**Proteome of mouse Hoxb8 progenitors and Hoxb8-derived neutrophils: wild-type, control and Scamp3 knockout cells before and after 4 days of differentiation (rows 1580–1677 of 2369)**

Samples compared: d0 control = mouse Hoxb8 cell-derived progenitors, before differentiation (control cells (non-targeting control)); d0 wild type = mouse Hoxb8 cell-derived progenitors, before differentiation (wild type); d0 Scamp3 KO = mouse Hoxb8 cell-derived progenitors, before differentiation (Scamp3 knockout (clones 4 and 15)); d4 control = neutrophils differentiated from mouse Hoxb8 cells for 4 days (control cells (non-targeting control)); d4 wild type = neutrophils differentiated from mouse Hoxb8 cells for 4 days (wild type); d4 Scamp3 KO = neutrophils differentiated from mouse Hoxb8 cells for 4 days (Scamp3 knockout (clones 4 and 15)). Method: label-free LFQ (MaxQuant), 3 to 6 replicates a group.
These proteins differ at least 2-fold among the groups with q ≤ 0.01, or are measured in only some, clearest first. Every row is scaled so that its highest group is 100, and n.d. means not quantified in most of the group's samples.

* Mpo – Myeloperoxidase  d0 control = 56, d0 wild type = 63, d0 Scamp3 KO = 48, d4 control = 100, d4 wild type = 93, d4 Scamp3 KO = 70
* Tmed9 – Transmembrane emp24 domain-containing protein 9  d0 control = 50, d0 wild type = 54, d0 Scamp3 KO = 48, d4 control = 100, d4 wild type = 69, d4 Scamp3 KO = 88
* Vamp8 – Vesicle-associated membrane protein 8  d0 control = 59, d0 wild type = 57, d0 Scamp3 KO = 49, d4 control = 99, d4 wild type = 90, d4 Scamp3 KO = 100
* Hnrnpa1 – Heterogeneous nuclear ribonucleoprotein A1  d0 control = 95, d0 wild type = 100, d0 Scamp3 KO = 89, d4 control = 77, d4 wild type = 52, d4 Scamp3 KO = 44
* Nol9 – Polynucleotide 5'-hydroxyl-kinase NOL9  d0 control = 85, d0 wild type = 82, d0 Scamp3 KO = 100, d4 control = 44, d4 wild type = 38, d4 Scamp3 KO = 64
* Eef1e1 – Eukaryotic translation elongation factor 1 epsilon-1  d0 control = 84, d0 wild type = 86, d0 Scamp3 KO = 100, d4 control = 44, d4 wild type = 53, d4 Scamp3 KO = 42
* Fnbp1 – Formin-binding protein 1  d0 control = 42, d0 wild type = 52, d0 Scamp3 KO = 42, d4 control = 81, d4 wild type = 100, d4 Scamp3 KO = 73
* Pgrmc1 – Membrane-associated progesterone receptor component 1  d0 control = 95, d0 wild type = 100, d0 Scamp3 KO = 79, d4 control = 57, d4 wild type = 41, d4 Scamp3 KO = 55
* Cfp – Properdin  d0 control = 20, d0 wild type = 84, d0 Scamp3 KO = 45, d4 control = 63, d4 wild type = 100, d4 Scamp3 KO = 55
* Coro1c – Coronin-1C  d0 control = 39, d0 wild type = 50, d0 Scamp3 KO = 47, d4 control = 77, d4 wild type = 100, d4 Scamp3 KO = 74
* Lap3 – Cytosol aminopeptidase  d0 control = 80, d0 wild type = 100, d0 Scamp3 KO = 70, d4 control = 51, d4 wild type = 63, d4 Scamp3 KO = 50
* Poldip3 – Polymerase delta-interacting protein 3  d0 control = 100, d0 wild type = 72, d0 Scamp3 KO = 68, d4 control = 55, d4 wild type = 40, d4 Scamp3 KO = 51
* Chd1 – Chromodomain-helicase-DNA-binding protein 1  d0 control = 100, d0 wild type = 78, d0 Scamp3 KO = 84, d4 control = 66, d4 wild type = 46, d4 Scamp3 KO = 43
* Ctsg – Cathepsin G  d0 control = 33, d0 wild type = 72, d0 Scamp3 KO = 58, d4 control = 42, d4 wild type = 100, d4 Scamp3 KO = 76
* Bpnt2 – Golgi-resident adenosine 3',5'-bisphosphate 3'-phosphatase  d0 control = 39, d0 wild type = 37, d0 Scamp3 KO = 45, d4 control = 97, d4 wild type = 69, d4 Scamp3 KO = 100
* Acaca – Acetyl-CoA carboxylase 1  d0 control = 80, d0 wild type = 86, d0 Scamp3 KO = 100, d4 control = 50, d4 wild type = 50, d4 Scamp3 KO = 58
* Cep250 – Centrosome-associated protein CEP250  d0 control = 29, d0 wild type = 43, d0 Scamp3 KO = 42, d4 control = 77, d4 wild type = 66, d4 Scamp3 KO = 100
* Eif5a – Eukaryotic translation initiation factor 5A-1  d0 control = 96, d0 wild type = 100, d0 Scamp3 KO = 93, d4 control = 64, d4 wild type = 66, d4 Scamp3 KO = 49
* Cwc27 – Spliceosome-associated protein CWC27 homolog  d0 control = 100, d0 wild type = 92, d0 Scamp3 KO = 92, d4 control = 44, d4 wild type = 59, d4 Scamp3 KO = 43
* Mrps2 – Small ribosomal subunit protein uS2m  d0 control = 78, d0 wild type = 100, d0 Scamp3 KO = 84, d4 control = 54, d4 wild type = 31, d4 Scamp3 KO = 63
* Eif2s2 – Eukaryotic translation initiation factor 2 subunit 2  d0 control = 89, d0 wild type = 93, d0 Scamp3 KO = 100, d4 control = 60, d4 wild type = 70, d4 Scamp3 KO = 46
* Dnajc2 – DnaJ homolog subfamily C member 2  d0 control = 87, d0 wild type = 88, d0 Scamp3 KO = 100, d4 control = 44, d4 wild type = 44, d4 Scamp3 KO = 49
* Ruvbl2 – RuvB-like 2  d0 control = 86, d0 wild type = 100, d0 Scamp3 KO = 93, d4 control = 49, d4 wild type = 50, d4 Scamp3 KO = 52
* Kiaa2013 – Uncharacterized protein KIAA2013  d0 control = 45, d0 wild type = 37, d0 Scamp3 KO = 39, d4 control = 92, d4 wild type = 87, d4 Scamp3 KO = 100
* Nap1l4 – Nucleosome assembly protein 1-like 4  d0 control = 100, d0 wild type = 76, d0 Scamp3 KO = 72, d4 control = 51, d4 wild type = 68, d4 Scamp3 KO = 46
* Washc5 – WASH complex subunit 5  d0 control = 43, d0 wild type = 45, d0 Scamp3 KO = 43, d4 control = 88, d4 wild type = 100, d4 Scamp3 KO = 84
* Psph – Phosphoserine phosphatase  d0 control = 28, d0 wild type = 100, d0 Scamp3 KO = 70, d4 control = 18, d4 wild type = 34, d4 Scamp3 KO = 28
* Slc7a1 – High affinity cationic amino acid transporter 1  d0 control = 50, d0 wild type = 70, d0 Scamp3 KO = 100, d4 control = n.d., d4 wild type = n.d., d4 Scamp3 KO = 35
* Aldoa – Fructose-bisphosphate aldolase A  d0 control = 44, d0 wild type = 46, d0 Scamp3 KO = 44, d4 control = 89, d4 wild type = 100, d4 Scamp3 KO = 76
* Tsn – Translin  d0 control = 100, d0 wild type = 93, d0 Scamp3 KO = 74, d4 control = 67, d4 wild type = 62, d4 Scamp3 KO = 41
* Eno1 – Alpha-enolase  d0 control = 42, d0 wild type = 40, d0 Scamp3 KO = 49, d4 control = 94, d4 wild type = 100, d4 Scamp3 KO = 72
* Dnajc7 – DnaJ homolog subfamily C member 7  d0 control = 91, d0 wild type = 90, d0 Scamp3 KO = 100, d4 control = 48, d4 wild type = 53, d4 Scamp3 KO = 53
* Ccz1 – Vacuolar fusion protein CCZ1 homolog  d0 control = 56, d0 wild type = 47, d0 Scamp3 KO = 45, d4 control = 93, d4 wild type = 100, d4 Scamp3 KO = 93
* Mrps34 – Small ribosomal subunit protein mS34  d0 control = 100, d0 wild type = 93, d0 Scamp3 KO = 98, d4 control = 53, d4 wild type = 43, d4 Scamp3 KO = 63
* Plcb2 – 1-phosphatidylinositol 4,5-bisphosphate phosphodiesterase beta-2  d0 control = 44, d0 wild type = 54, d0 Scamp3 KO = 43, d4 control = 72, d4 wild type = 100, d4 Scamp3 KO = 59
* Hist1h2ap/Hist1h2ao/Hist1h2an/… – Histone H2A type 1-P  d0 control = 31, d0 wild type = 32, d0 Scamp3 KO = 33, d4 control = 100, d4 wild type = 76, d4 Scamp3 KO = 63
* Eif1ax – Eukaryotic translation initiation factor 1A, X-chromosomal  d0 control = 88, d0 wild type = 100, d0 Scamp3 KO = 67, d4 control = 32, d4 wild type = 52, d4 Scamp3 KO = 37
* Ctsz – Cathepsin Z  d0 control = 47, d0 wild type = 37, d0 Scamp3 KO = 44, d4 control = 100, d4 wild type = 83, d4 Scamp3 KO = 34
* Hdgf – Hepatoma-derived growth factor  d0 control = 100, d0 wild type = 96, d0 Scamp3 KO = 94, d4 control = 52, d4 wild type = 68, d4 Scamp3 KO = 42
* Git2 – GIT ArfGAP 2  d0 control = 42, d0 wild type = 51, d0 Scamp3 KO = 44, d4 control = 83, d4 wild type = 100, d4 Scamp3 KO = 63
* Ggh – Gamma-glutamyl hydrolase  d0 control = 55, d0 wild type = 15, d0 Scamp3 KO = 35, d4 control = 100, d4 wild type = 50, d4 Scamp3 KO = 66
* Crot – Peroxisomal carnitine O-octanoyltransferase  d0 control = 40, d0 wild type = 50, d0 Scamp3 KO = 41, d4 control = 65, d4 wild type = 77, d4 Scamp3 KO = 100
* Rps16 – Small ribosomal subunit protein uS9  d0 control = 83, d0 wild type = 96, d0 Scamp3 KO = 100, d4 control = 57, d4 wild type = 37, d4 Scamp3 KO = 43
* Sirt7 – NAD-dependent protein deacetylase sirtuin-7  d0 control = 45, d0 wild type = 44, d0 Scamp3 KO = 45, d4 control = 90, d4 wild type = 62, d4 Scamp3 KO = 100
* Mia2 – Melanoma inhibitory activity protein 2  d0 control = 60, d0 wild type = 49, d0 Scamp3 KO = 50, d4 control = 97, d4 wild type = 100, d4 Scamp3 KO = 97
* Kif2c – Kinesin-like protein KIF2C  d0 control = 81, d0 wild type = 99, d0 Scamp3 KO = 100, d4 control = 40, d4 wild type = 35, d4 Scamp3 KO = 93
* Serf2 – Small EDRK-rich factor 2  d0 control = 100, d0 wild type = 80, d0 Scamp3 KO = 78, d4 control = 35, d4 wild type = 60, d4 Scamp3 KO = 30
* Bclaf1 – Bcl-2-associated transcription factor 1  d0 control = 100, d0 wild type = 81, d0 Scamp3 KO = 87, d4 control = 44, d4 wild type = 52, d4 Scamp3 KO = 45
* H1-4 – Histone H1.4  d0 control = 54, d0 wild type = 47, d0 Scamp3 KO = 41, d4 control = 100, d4 wild type = 96, d4 Scamp3 KO = 83
* Las1l – Ribosomal biogenesis protein LAS1L  d0 control = 78, d0 wild type = 74, d0 Scamp3 KO = 94, d4 control = 51, d4 wild type = 35, d4 Scamp3 KO = 100
* Ubxn4 – UBX domain-containing protein 4  d0 control = 64, d0 wild type = 41, d0 Scamp3 KO = 54, d4 control = 100, d4 wild type = 62, d4 Scamp3 KO = 79
* Ccdc12 – Coiled-coil domain-containing protein 12  d0 control = 82, d0 wild type = 98, d0 Scamp3 KO = 100, d4 control = 43, d4 wild type = 67, d4 Scamp3 KO = 39
* Prpf4 – U4/U6 small nuclear ribonucleoprotein Prp4  d0 control = 100, d0 wild type = 100, d0 Scamp3 KO = 96, d4 control = 45, d4 wild type = 61, d4 Scamp3 KO = 51
* Acss1 – Acetyl-coenzyme A synthetase 2-like, mitochondrial  d0 control = 71, d0 wild type = 80, d0 Scamp3 KO = 100, d4 control = n.d., d4 wild type = n.d., d4 Scamp3 KO = 34
* Hsdl2 – Hydroxysteroid dehydrogenase-like protein 2  d0 control = 56, d0 wild type = 51, d0 Scamp3 KO = 39, d4 control = 91, d4 wild type = 100, d4 Scamp3 KO = 87
* Ndufs1 – NADH-ubiquinone oxidoreductase 75 kDa subunit, mitochondrial  d0 control = 92, d0 wild type = 49, d0 Scamp3 KO = 100, d4 control = 61, d4 wild type = 31, d4 Scamp3 KO = 79
* Opa3 – Optic atrophy 3 protein homolog  d0 control = 50, d0 wild type = 53, d0 Scamp3 KO = 44, d4 control = 84, d4 wild type = 78, d4 Scamp3 KO = 100
* Ash2l – Set1/Ash2 histone methyltransferase complex subunit ASH2  d0 control = 91, d0 wild type = 100, d0 Scamp3 KO = 96, d4 control = 49, d4 wild type = 59, d4 Scamp3 KO = 44
* U2af1 – Splicing factor U2AF 35 kDa subunit  d0 control = 100, d0 wild type = 84, d0 Scamp3 KO = 83, d4 control = 55, d4 wild type = 59, d4 Scamp3 KO = 48
* Nol11 – Nucleolar protein 11  d0 control = 100, d0 wild type = 73, d0 Scamp3 KO = 89, d4 control = 26, d4 wild type = 26, d4 Scamp3 KO = 28
* Ccdc93 – Coiled-coil domain-containing protein 93  d0 control = 58, d0 wild type = 53, d0 Scamp3 KO = 48, d4 control = 93, d4 wild type = 74, d4 Scamp3 KO = 100
* Arsa – Arylsulfatase A  d0 control = 40, d0 wild type = 50, d0 Scamp3 KO = 41, d4 control = 100, d4 wild type = 75, d4 Scamp3 KO = 71
* Ndufb3 – NADH dehydrogenase [ubiquinone] 1 beta subcomplex subunit 3  d0 control = 100, d0 wild type = 52, d0 Scamp3 KO = 72, d4 control = 68, d4 wild type = 28, d4 Scamp3 KO = 84
* Rab18 – Ras-related protein Rab-18  d0 control = 48, d0 wild type = 55, d0 Scamp3 KO = 59, d4 control = 80, d4 wild type = 75, d4 Scamp3 KO = 100
* Sh2d3c – SH2 domain-containing protein 3C  d0 control = n.d., d0 wild type = 34, d0 Scamp3 KO = n.d., d4 control = 88, d4 wild type = 76, d4 Scamp3 KO = 100
* Milr1 – Allergin-1  d0 control = n.d., d0 wild type = 28, d0 Scamp3 KO = 30, d4 control = 100, d4 wild type = 44, d4 Scamp3 KO = 50
* Ndufa11 – NADH dehydrogenase [ubiquinone] 1 alpha subcomplex subunit 11  d0 control = 100, d0 wild type = 64, d0 Scamp3 KO = 80, d4 control = 62, d4 wild type = 32, d4 Scamp3 KO = 55
* Stk16 – Serine/threonine-protein kinase 16  d0 control = 41, d0 wild type = 28, d0 Scamp3 KO = 33, d4 control = 92, d4 wild type = 67, d4 Scamp3 KO = 100
* Mat2b – Methionine adenosyltransferase 2 subunit beta  d0 control = 82, d0 wild type = 100, d0 Scamp3 KO = 83, d4 control = 53, d4 wild type = 60, d4 Scamp3 KO = 48
* Psmd9 – 26S proteasome non-ATPase regulatory subunit 9  d0 control = 83, d0 wild type = 96, d0 Scamp3 KO = 100, d4 control = 53, d4 wild type = 82, d4 Scamp3 KO = 42
* Ist1 – IST1 homolog  d0 control = 46, d0 wild type = 44, d0 Scamp3 KO = 49, d4 control = 100, d4 wild type = 92, d4 Scamp3 KO = 83
* Rbpms2 – RNA-binding protein with multiple splicing 2  d0 control = 32, d0 wild type = 100, d0 Scamp3 KO = 90, d4 control = n.d., d4 wild type = n.d., d4 Scamp3 KO = n.d.
* Rabgef1 – Rab5 GDP/GTP exchange factor  d0 control = 40, d0 wild type = 56, d0 Scamp3 KO = 56, d4 control = 84, d4 wild type = 100, d4 Scamp3 KO = 92
* Prune1 – Exopolyphosphatase PRUNE1  d0 control = 49, d0 wild type = 52, d0 Scamp3 KO = 47, d4 control = 100, d4 wild type = 90, d4 Scamp3 KO = 87
* Nnt – NAD(P) transhydrogenase, mitochondrial  d0 control = 53, d0 wild type = 63, d0 Scamp3 KO = 48, d4 control = 83, d4 wild type = 79, d4 Scamp3 KO = 100
* Cnpy2 – Protein canopy homolog 2  d0 control = 90, d0 wild type = 89, d0 Scamp3 KO = 100, d4 control = 47, d4 wild type = 68, d4 Scamp3 KO = 66
* Lonp1 – Lon protease homolog, mitochondrial  d0 control = 62, d0 wild type = 51, d0 Scamp3 KO = 43, d4 control = 100, d4 wild type = 60, d4 Scamp3 KO = 79
* Pebp1 – Phosphatidylethanolamine-binding protein 1  d0 control = 100, d0 wild type = 99, d0 Scamp3 KO = 84, d4 control = 55, d4 wild type = 67, d4 Scamp3 KO = 44
* Smap2 – Stromal membrane-associated protein 2  d0 control = 31, d0 wild type = n.d., d0 Scamp3 KO = 22, d4 control = 62, d4 wild type = 100, d4 Scamp3 KO = 42
* Pals2 – Protein PALS2  d0 control = 76, d0 wild type = 65, d0 Scamp3 KO = 100, d4 control = n.d., d4 wild type = n.d., d4 Scamp3 KO = 40
* Endog – Endonuclease G, mitochondrial  d0 control = 38, d0 wild type = 39, d0 Scamp3 KO = 100, d4 control = n.d., d4 wild type = n.d., d4 Scamp3 KO = n.d.
* Acadm – Medium-chain specific acyl-CoA dehydrogenase, mitochondrial  d0 control = 54, d0 wild type = 55, d0 Scamp3 KO = 49, d4 control = 75, d4 wild type = 76, d4 Scamp3 KO = 100
* Mbd3 – Methyl-CpG-binding domain protein 3  d0 control = 100, d0 wild type = 94, d0 Scamp3 KO = 97, d4 control = n.d., d4 wild type = n.d., d4 Scamp3 KO = 33
* Max – Protein max  d0 control = 100, d0 wild type = 65, d0 Scamp3 KO = 74, d4 control = 39, d4 wild type = 40, d4 Scamp3 KO = n.d.
* Tmx1 – Thioredoxin-related transmembrane protein 1  d0 control = 64, d0 wild type = 50, d0 Scamp3 KO = 62, d4 control = 100, d4 wild type = 70, d4 Scamp3 KO = 92
* Alad – Delta-aminolevulinic acid dehydratase  d0 control = 97, d0 wild type = 100, d0 Scamp3 KO = 81, d4 control = 37, d4 wild type = 44, d4 Scamp3 KO = n.d.
* Ubl4a – Ubiquitin-like protein 4A  d0 control = 100, d0 wild type = 96, d0 Scamp3 KO = 84, d4 control = 47, d4 wild type = 48, d4 Scamp3 KO = 42
* Cbx1 – Chromobox protein homolog 1  d0 control = 95, d0 wild type = 100, d0 Scamp3 KO = 73, d4 control = 54, d4 wild type = 73, d4 Scamp3 KO = 36
* Gins3 – DNA replication complex GINS protein PSF3  d0 control = 80, d0 wild type = 100, d0 Scamp3 KO = 91, d4 control = 46, d4 wild type = 74, d4 Scamp3 KO = 41
* Rela – Transcription factor p65  d0 control = 49, d0 wild type = 44, d0 Scamp3 KO = 52, d4 control = 100, d4 wild type = 79, d4 Scamp3 KO = 91
* Atxn3 – Ataxin-3  d0 control = 100, d0 wild type = 62, d0 Scamp3 KO = 63, d4 control = 63, d4 wild type = 36, d4 Scamp3 KO = 49
* Erlin1 – Erlin-1  d0 control = 37, d0 wild type = 38, d0 Scamp3 KO = 46, d4 control = 79, d4 wild type = 51, d4 Scamp3 KO = 100
* Prpf19 – Pre-mRNA-processing factor 19  d0 control = 86, d0 wild type = 93, d0 Scamp3 KO = 100, d4 control = 57, d4 wild type = 54, d4 Scamp3 KO = 49
* Cpsf3 – Cleavage and polyadenylation specificity factor subunit 3  d0 control = 100, d0 wild type = 76, d0 Scamp3 KO = 76, d4 control = 61, d4 wild type = 43, d4 Scamp3 KO = 48
* Ddost – Dolichyl-diphosphooligosaccharide--protein glycosyltransferase 48 kDa subunit  d0 control = 45, d0 wild type = 42, d0 Scamp3 KO = 47, d4 control = 95, d4 wild type = 63, d4 Scamp3 KO = 100
* Dnajc10 – DnaJ homolog subfamily C member 10  d0 control = 73, d0 wild type = 100, d0 Scamp3 KO = 72, d4 control = 37, d4 wild type = 46, d4 Scamp3 KO = 49
* Mark2 – Serine/threonine-protein kinase MARK2  d0 control = 50, d0 wild type = 52, d0 Scamp3 KO = 50, d4 control = 94, d4 wild type = 77, d4 Scamp3 KO = 100
* Thoc3 – THO complex subunit 3  d0 control = 94, d0 wild type = 100, d0 Scamp3 KO = 84, d4 control = 50, d4 wild type = 52, d4 Scamp3 KO = 43